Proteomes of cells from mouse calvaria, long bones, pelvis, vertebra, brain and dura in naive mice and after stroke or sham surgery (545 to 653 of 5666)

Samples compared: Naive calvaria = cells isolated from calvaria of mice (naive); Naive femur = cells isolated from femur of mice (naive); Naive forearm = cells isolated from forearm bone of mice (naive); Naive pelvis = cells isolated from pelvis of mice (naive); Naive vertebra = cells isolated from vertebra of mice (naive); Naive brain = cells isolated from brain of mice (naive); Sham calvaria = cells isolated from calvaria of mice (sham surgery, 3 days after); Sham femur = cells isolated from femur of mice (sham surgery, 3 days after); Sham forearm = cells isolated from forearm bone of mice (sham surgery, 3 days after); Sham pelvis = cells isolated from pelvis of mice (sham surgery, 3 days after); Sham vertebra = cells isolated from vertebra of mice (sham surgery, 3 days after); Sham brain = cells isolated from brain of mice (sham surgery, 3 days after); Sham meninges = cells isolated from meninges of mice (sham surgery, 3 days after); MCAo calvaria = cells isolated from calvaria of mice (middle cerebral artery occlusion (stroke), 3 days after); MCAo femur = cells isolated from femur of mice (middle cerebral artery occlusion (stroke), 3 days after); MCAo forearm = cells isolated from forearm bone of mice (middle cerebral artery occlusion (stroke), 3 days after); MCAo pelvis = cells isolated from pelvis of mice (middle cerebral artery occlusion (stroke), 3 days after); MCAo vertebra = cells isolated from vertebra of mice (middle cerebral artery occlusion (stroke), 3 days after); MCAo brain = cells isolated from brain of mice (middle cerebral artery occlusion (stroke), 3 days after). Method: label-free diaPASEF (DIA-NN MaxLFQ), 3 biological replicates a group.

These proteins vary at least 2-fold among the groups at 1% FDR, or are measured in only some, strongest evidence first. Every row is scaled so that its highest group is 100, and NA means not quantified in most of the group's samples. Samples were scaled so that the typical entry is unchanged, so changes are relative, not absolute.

gene name,protein name,Naive calvaria,Naive femur,Naive forearm,Naive pelvis,Naive vertebra,Naive brain,Sham calvaria,Sham femur,Sham forearm,Sham pelvis,Sham vertebra,Sham brain,Sham meninges,MCAo calvaria,MCAo femur,MCAo forearm,MCAo pelvis,MCAo vertebra,MCAo brain
Gsr,"Glutathione reductase, mitochondrial",59,55,62,61,58,19,81,76,86,73,79,17,22,87,99,81,100,78,18
Mybbp1a,Myb-binding protein 1A,58,66,71,72,65,10,41,96,75,82,71,18,30,47,99,88,100,77,15
Gja1,Gap junction alpha-1 protein,NA,7,10,7,12,100,NA,7,10,7,27,64,80,NA,NA,6,NA,9,96
Tktl1,Transketolase-like protein 1,NA,10,7,9,10,94,NA,13,8,7,9,98,NA,NA,8,13,8,10,100
Lin7a,Protein lin-7 homolog A,NA,NA,NA,NA,NA,62,NA,NA,NA,NA,2,57,3,NA,NA,NA,NA,NA,100
F2,Prothrombin,35,7,9,9,11,10,100,8,13,12,11,5,63,51,26,9,19,26,6
Ndufa9,"NADH dehydrogenase [ubiquinone] 1 alpha subcomplex subunit 9, mitochondrial",23,10,16,18,63,100,12,10,16,17,53,71,30,11,13,15,18,57,68
Apex1,DNA repair nuclease/redox regulator APEX1,77,68,84,78,62,17,88,77,81,76,64,10,40,100,80,96,93,72,10
Mapk14,Mitogen-activated protein kinase 14,93,68,82,81,76,17,94,83,88,86,79,11,30,78,50,93,100,89,11
Slc25a11,Mitochondrial 2-oxoglutarate/malate carrier protein,18,10,12,15,57,100,14,9,11,16,38,39,32,15,17,11,12,41,45
Vasp,Vasodilator-stimulated phosphoprotein,49,100,85,88,64,NA,52,81,74,67,67,10,12,70,54,90,83,64,10
Ncf4,Neutrophil cytosol factor 4,77,68,68,76,61,NA,62,98,84,95,71,NA,5,94,53,100,99,85,NA
Fahd2a,"Oxaloacetate tautomerase Fahd2a, mitochondrial",8,7,7,10,35,93,NA,14,12,19,35,92,41,18,17,14,14,31,100
Rassf2,Ras association domain-containing protein 2,73,69,67,70,56,7,90,97,83,79,73,NA,NA,76,66,94,100,82,NA
Epn1,Epsin-1,11,15,16,13,12,53,12,11,11,11,8,52,NA,9,16,12,12,13,100
Arhgap4,Rho GTPase-activating protein 4,18,17,19,17,15,NA,18,16,17,15,16,12,100,18,17,17,20,15,7
Cep350,Centrosome-associated protein 350,NA,8,21,14,16,21,17,3,3,3,3,2,11,100,13,6,5,11,5
Ndufb2,"NADH dehydrogenase [ubiquinone] 1 beta subcomplex subunit 2, mitochondrial",NA,8,9,8,30,48,NA,8,7,9,15,51,11,5,6,9,7,16,100
Ndufa13,NADH dehydrogenase [ubiquinone] 1 alpha subcomplex subunit 13,22,14,15,18,65,100,21,10,12,18,46,59,41,17,12,14,13,62,100
Cox5a,"Cytochrome c oxidase subunit 5A, mitochondrial",11,20,20,21,46,45,11,19,18,22,38,100,17,9,9,17,15,32,93
Cd68,Macrosialin,44,100,65,64,72,NA,30,64,45,42,43,NA,22,34,74,47,48,39,5
Ndufab1,"Acyl carrier protein, mitochondrial",5,15,13,16,34,53,10,21,20,26,50,87,15,7,18,17,16,27,100
Elane,Neutrophil elastase,68,25,34,36,35,NA,100,41,49,51,64,NA,3,41,47,31,46,48,NA
Hmgb3,High mobility group protein B3,28,74,72,72,51,NA,40,83,100,87,60,NA,22,22,58,53,46,41,6
Fbxw2,F-box/WD repeat-containing protein 2,6,8,7,8,9,46,NA,8,5,7,10,88,NA,NA,NA,11,8,6,100
Myh7,Myosin-7,1,1,6,7,67,4,15,1,7,13,44,NA,NA,3,3,4,6,100,43
Rab35,Ras-related protein Rab-35,30,15,15,16,19,100,18,16,18,16,21,59,22,22,14,16,18,20,63
Negr1,Neuronal growth regulator 1,NA,NA,NA,NA,NA,45,NA,NA,NA,NA,<1,100,NA,NA,NA,NA,NA,NA,74
Rps27l,Small ribosomal subunit protein eS27-like,56,58,59,60,57,8,58,81,100,71,75,12,NA,53,30,51,47,42,NA
Acat1,"Acetyl-CoA acetyltransferase, mitochondrial",15,18,18,20,51,73,15,23,20,25,54,100,57,17,27,23,23,47,81
Pfas,Phosphoribosylformylglycinamidine synthase,79,100,90,100,70,18,75,97,90,83,65,22,NA,62,84,92,89,65,15
Ndufb7,NADH dehydrogenase [ubiquinone] 1 beta subcomplex subunit 7,8,8,9,10,33,42,13,14,12,13,35,77,20,NA,7,12,12,33,100
Rcc2,Protein RCC2,100,82,96,91,74,12,71,82,79,70,71,NA,23,76,77,77,96,84,7
Ldb3,LIM domain-binding protein 3,NA,5,13,13,95,NA,11,5,16,20,64,NA,NA,7,NA,18,9,100,NA
Plekhh2,Pleckstrin homology domain-containing family H member 2,50,NA,13,NA,NA,8,100,5,6,6,4,7,53,54,27,9,16,29,6
H4c1,Histone H4,100,37,47,54,40,22,88,58,69,58,57,6,91,63,37,45,61,84,15
Ly6c2,Lymphocyte antigen 6C2,29,47,49,47,51,5,55,94,89,95,100,NA,NA,33,39,50,65,55,NA
Hgfac,Hepatocyte growth factor activator serine protease,50,5,9,9,11,11,100,7,8,8,6,6,63,49,9,8,13,22,NA
Ywhah,14-3-3 protein eta,16,18,16,17,15,57,13,24,18,15,17,79,8,26,10,28,22,19,100
Cryab,Alpha-crystallin B chain,NA,NA,8,12,54,14,11,2,14,18,87,12,6,NA,NA,8,11,100,17
Cadm3,Cell adhesion molecule 3,NA,NA,NA,NA,2,60,NA,NA,NA,NA,6,81,8,NA,NA,NA,NA,NA,100
Stam,Signal transducing adapter molecule 1,14,23,19,18,17,56,7,21,18,20,17,100,17,11,NA,10,14,NA,73
Eef1a2,Elongation factor 1-alpha 2,38,24,14,19,35,100,6,3,7,11,28,31,NA,15,52,8,8,24,42
Fh,"Fumarate hydratase, mitochondrial",23,26,29,32,89,94,15,26,25,36,72,73,27,15,20,35,34,68,100
Cyb5b,Cytochrome b5 type B,9,14,15,12,16,43,7,10,12,9,12,48,17,9,6,11,13,14,100
H2az1/H2az2,Histone H2A.Z,16,28,26,29,22,4,26,26,27,27,28,4,28,14,100,23,33,27,4
Srrm1,Serine/arginine repetitive matrix protein 1,12,30,33,32,26,NA,14,42,64,46,38,2,17,16,100,29,35,31,11
Serpinc1,Antithrombin-III,53,7,10,11,13,11,100,6,7,8,6,7,83,67,10,9,11,27,4
Lasp1,LIM and SH3 domain protein 1,17,27,24,27,21,31,25,42,41,32,31,83,8,29,20,31,27,23,100
Hexb,Beta-hexosaminidase subunit beta,64,57,61,59,65,19,57,56,55,60,60,18,100,51,49,60,62,64,15
Esyt1,Extended synaptotagmin-1,90,66,77,77,82,18,69,75,62,74,87,17,50,87,49,82,100,93,17
Iglon5,IgLON family member 5,NA,NA,2,NA,NA,84,NA,NA,NA,NA,NA,100,NA,NA,NA,NA,NA,NA,97
Ndufv1,"NADH dehydrogenase [ubiquinone] flavoprotein 1, mitochondrial",23,18,18,23,75,100,26,16,24,28,88,72,59,14,18,19,20,75,94
Prrt2,Proline-rich transmembrane protein 2,NA,NA,NA,NA,NA,30,NA,NA,NA,NA,2,61,NA,NA,NA,NA,NA,NA,100
Git1,ARF GTPase-activating protein GIT1,NA,14,11,13,12,97,NA,12,14,13,11,85,20,NA,14,13,13,15,100
Cdh13,Cadherin-13,8,NA,4,3,12,35,15,3,3,5,12,100,12,17,4,8,7,14,69
Gpd2,"Glycerol-3-phosphate dehydrogenase, mitochondrial",25,19,21,22,50,100,22,20,18,29,39,65,42,24,13,22,25,34,80
Postn,Periostin,49,7,15,11,16,11,100,11,13,13,10,9,78,60,14,11,16,36,7
Snrnp70,U1 small nuclear ribonucleoprotein 70 kDa,36,82,69,77,60,NA,24,100,91,85,81,17,21,32,41,88,47,54,7
Myl11,Myosin regulatory light chain 11,<1,3,13,12,90,<1,4,3,17,15,75,NA,NA,8,<1,18,8,100,<1
Apob,Apolipoprotein B-100,66,11,16,14,19,17,100,11,9,14,9,7,64,63,29,14,22,39,8
Ndrg3,Protein NDRG3,8,8,8,9,10,67,NA,10,11,11,14,92,26,NA,40,9,10,8,100
Tpi1,Triosephosphate isomerase,14,21,21,23,29,66,18,26,28,29,41,68,15,20,15,28,30,35,100
Alyref,THO complex subunit 4,44,58,46,51,39,5,54,100,75,78,53,9,28,32,49,43,49,39,12
Pfkp,"ATP-dependent 6-phosphofructokinase, platelet type",16,15,19,17,19,98,16,17,20,21,26,100,18,23,25,24,23,21,83
Tex10,Testis-expressed protein 10,NA,8,9,9,7,NA,100,7,7,7,7,NA,NA,NA,13,8,7,7,NA
Niban1,Protein Niban 1,95,82,100,86,86,NA,87,97,90,86,86,NA,64,82,83,100,98,96,13
Myh8/Myh4/Myh1,Myosin-8,2,4,18,11,98,NA,6,5,9,17,81,NA,NA,7,2,16,10,100,NA
Acadl,"Long-chain specific acyl-CoA dehydrogenase, mitochondrial",26,22,27,34,100,27,28,26,32,39,92,13,51,26,20,32,32,96,19
Tardbp,TAR DNA-binding protein 43,66,55,65,57,47,14,71,52,50,43,54,15,27,100,52,62,64,62,12
Dlst,"Dihydrolipoyllysine-residue succinyltransferase component of 2-oxoglutarate dehydrogenase complex, mitochondrial",19,24,27,31,85,93,16,22,19,28,49,84,24,17,19,26,24,49,100
Rps6,Small ribosomal subunit protein eS6,43,37,31,38,37,10,21,100,57,54,49,14,14,39,23,60,52,47,10
Cpne3,Copine-3,81,42,44,50,56,12,82,64,58,57,85,11,34,100,65,77,77,86,14
Aldh6a1,"Methylmalonate-semialdehyde/malonate-semialdehyde dehydrogenase [acylating], mitochondrial",23,17,20,25,100,87,19,15,18,33,79,84,80,15,16,17,21,60,96
Opa1,"Dynamin-like GTPase OPA1, mitochondrial",17,18,17,18,30,82,16,17,17,19,27,71,24,21,18,17,19,23,100
Tubb6,Tubulin beta-6 chain,6,8,8,6,6,58,4,5,6,7,6,56,8,7,8,8,10,7,100
Ear6,Ear6 protein,48,20,28,31,31,NA,100,71,63,62,66,NA,5,73,52,56,74,69,NA
Arpc5l,Actin-related protein 2/3 complex subunit 5-like protein,12,18,20,17,14,65,12,24,20,25,20,87,10,13,29,16,18,13,100
Chchd6,MICOS complex subunit Mic25,NA,9,7,8,11,56,15,7,8,9,14,68,20,NA,8,9,7,11,100
Dek,Protein DEK,33,44,43,62,28,7,18,100,79,72,53,NA,11,23,53,58,63,51,7
Igsf8,Immunoglobulin superfamily member 8,NA,9,12,NA,NA,100,NA,NA,NA,NA,9,81,10,NA,NA,NA,NA,3,70
Ndufa6,NADH dehydrogenase [ubiquinone] 1 alpha subcomplex subunit 6,24,18,19,23,59,100,11,11,15,21,54,72,41,14,13,14,13,43,69
Mdm1,Nuclear protein MDM1,NA,9,1,NA,7,100,11,11,9,8,15,37,NA,NA,NA,NA,NA,8,79
Ywhab,14-3-3 protein beta/alpha,12,17,19,17,15,52,13,18,15,16,19,73,10,21,6,22,19,15,100
Pdcd4,Programmed cell death protein 4,58,44,53,43,42,11,58,75,68,61,49,12,33,100,92,99,96,74,16
Cbr2,Carbonyl reductase [NADPH] 2,NA,4,5,5,9,NA,8,5,6,7,12,NA,100,NA,12,3,5,6,NA
C2cd2l,Phospholipid transfer protein C2CD2L,NA,5,6,6,8,48,NA,8,7,8,7,56,22,26,26,10,7,7,100
Ak3,"GTP:AMP phosphotransferase AK3, mitochondrial",21,24,24,24,37,48,18,18,18,19,31,61,100,17,14,19,16,26,73
Pgm2,Phosphopentomutase,88,62,76,66,66,27,75,71,70,64,56,31,58,100,86,84,80,63,16
Mtatp8,ATP synthase F(0) complex subunit 8,18,17,19,22,77,97,14,17,15,22,46,48,29,12,16,21,25,81,100
Pak3,Serine/threonine-protein kinase PAK 3,10,19,18,20,22,8,14,49,34,43,28,17,9,17,100,47,37,37,20
Slc1a3,Excitatory amino acid transporter 1,NA,NA,NA,NA,<1,75,NA,NA,NA,NA,<1,73,5,1,NA,NA,NA,<1,100
Prkacb,cAMP-dependent protein kinase catalytic subunit beta,10,6,11,11,10,100,NA,5,4,4,8,27,NA,NA,NA,3,6,4,33
Pebp1,Phosphatidylethanolamine-binding protein 1,9,17,12,13,12,49,8,22,18,17,15,100,11,13,6,12,12,12,80
Atp5f1c,"ATP synthase F(1) complex subunit gamma, mitochondrial",22,14,15,19,69,100,26,13,16,18,59,34,58,21,15,19,20,61,75
Arhgap10,Rho GTPase-activating protein 10,NA,NA,58,67,63,4,42,86,63,76,84,5,11,67,44,NA,100,59,7
Hspb1,Heat shock protein beta-1,14,NA,13,15,61,8,27,6,16,20,81,8,38,NA,19,17,12,100,11
Sfpq,"Splicing factor, proline- and glutamine-rich",77,92,84,83,61,9,84,100,96,83,75,24,55,88,41,98,86,70,15
Stfa2,Stefin-2,11,11,9,13,10,NA,30,60,36,56,46,NA,NA,49,100,57,78,62,NA
Umps,Uridine 5'-monophosphate synthase,82,74,86,74,61,20,65,79,83,71,68,14,19,63,93,97,100,74,14
Pabpc4,Polyadenylate-binding protein,60,100,81,86,57,17,43,85,76,82,60,10,12,38,82,67,66,53,16
Igf2r,Cation-independent mannose-6-phosphate receptor,42,12,13,12,17,10,100,17,15,16,15,11,64,57,38,17,19,23,7
Fnbp4,Formin-binding protein 4,8,13,10,12,12,NA,6,12,14,14,9,NA,NA,NA,10,9,10,9,100
Stat1,Signal transducer and activator of transcription 1,93,89,100,88,76,16,93,89,97,91,74,19,40,92,59,100,100,86,18
Septin3,Neuronal-specific septin-3,NA,NA,NA,NA,NA,91,NA,NA,NA,NA,<1,74,NA,NA,NA,NA,NA,NA,100
Synpo,Synaptopodin,NA,NA,NA,NA,5,49,NA,NA,NA,NA,3,66,NA,NA,NA,NA,NA,6,100
Hspa2,Heat shock-related 70 kDa protein 2,19,16,18,17,21,57,NA,15,11,13,14,66,NA,NA,13,15,14,19,100
Gyg1,Glycogenin-1,19,16,16,16,20,9,16,26,25,26,23,4,8,24,100,24,31,33,10
Ywhaq,14-3-3 protein theta,9,12,11,11,10,35,11,18,16,14,13,60,17,22,10,23,22,16,100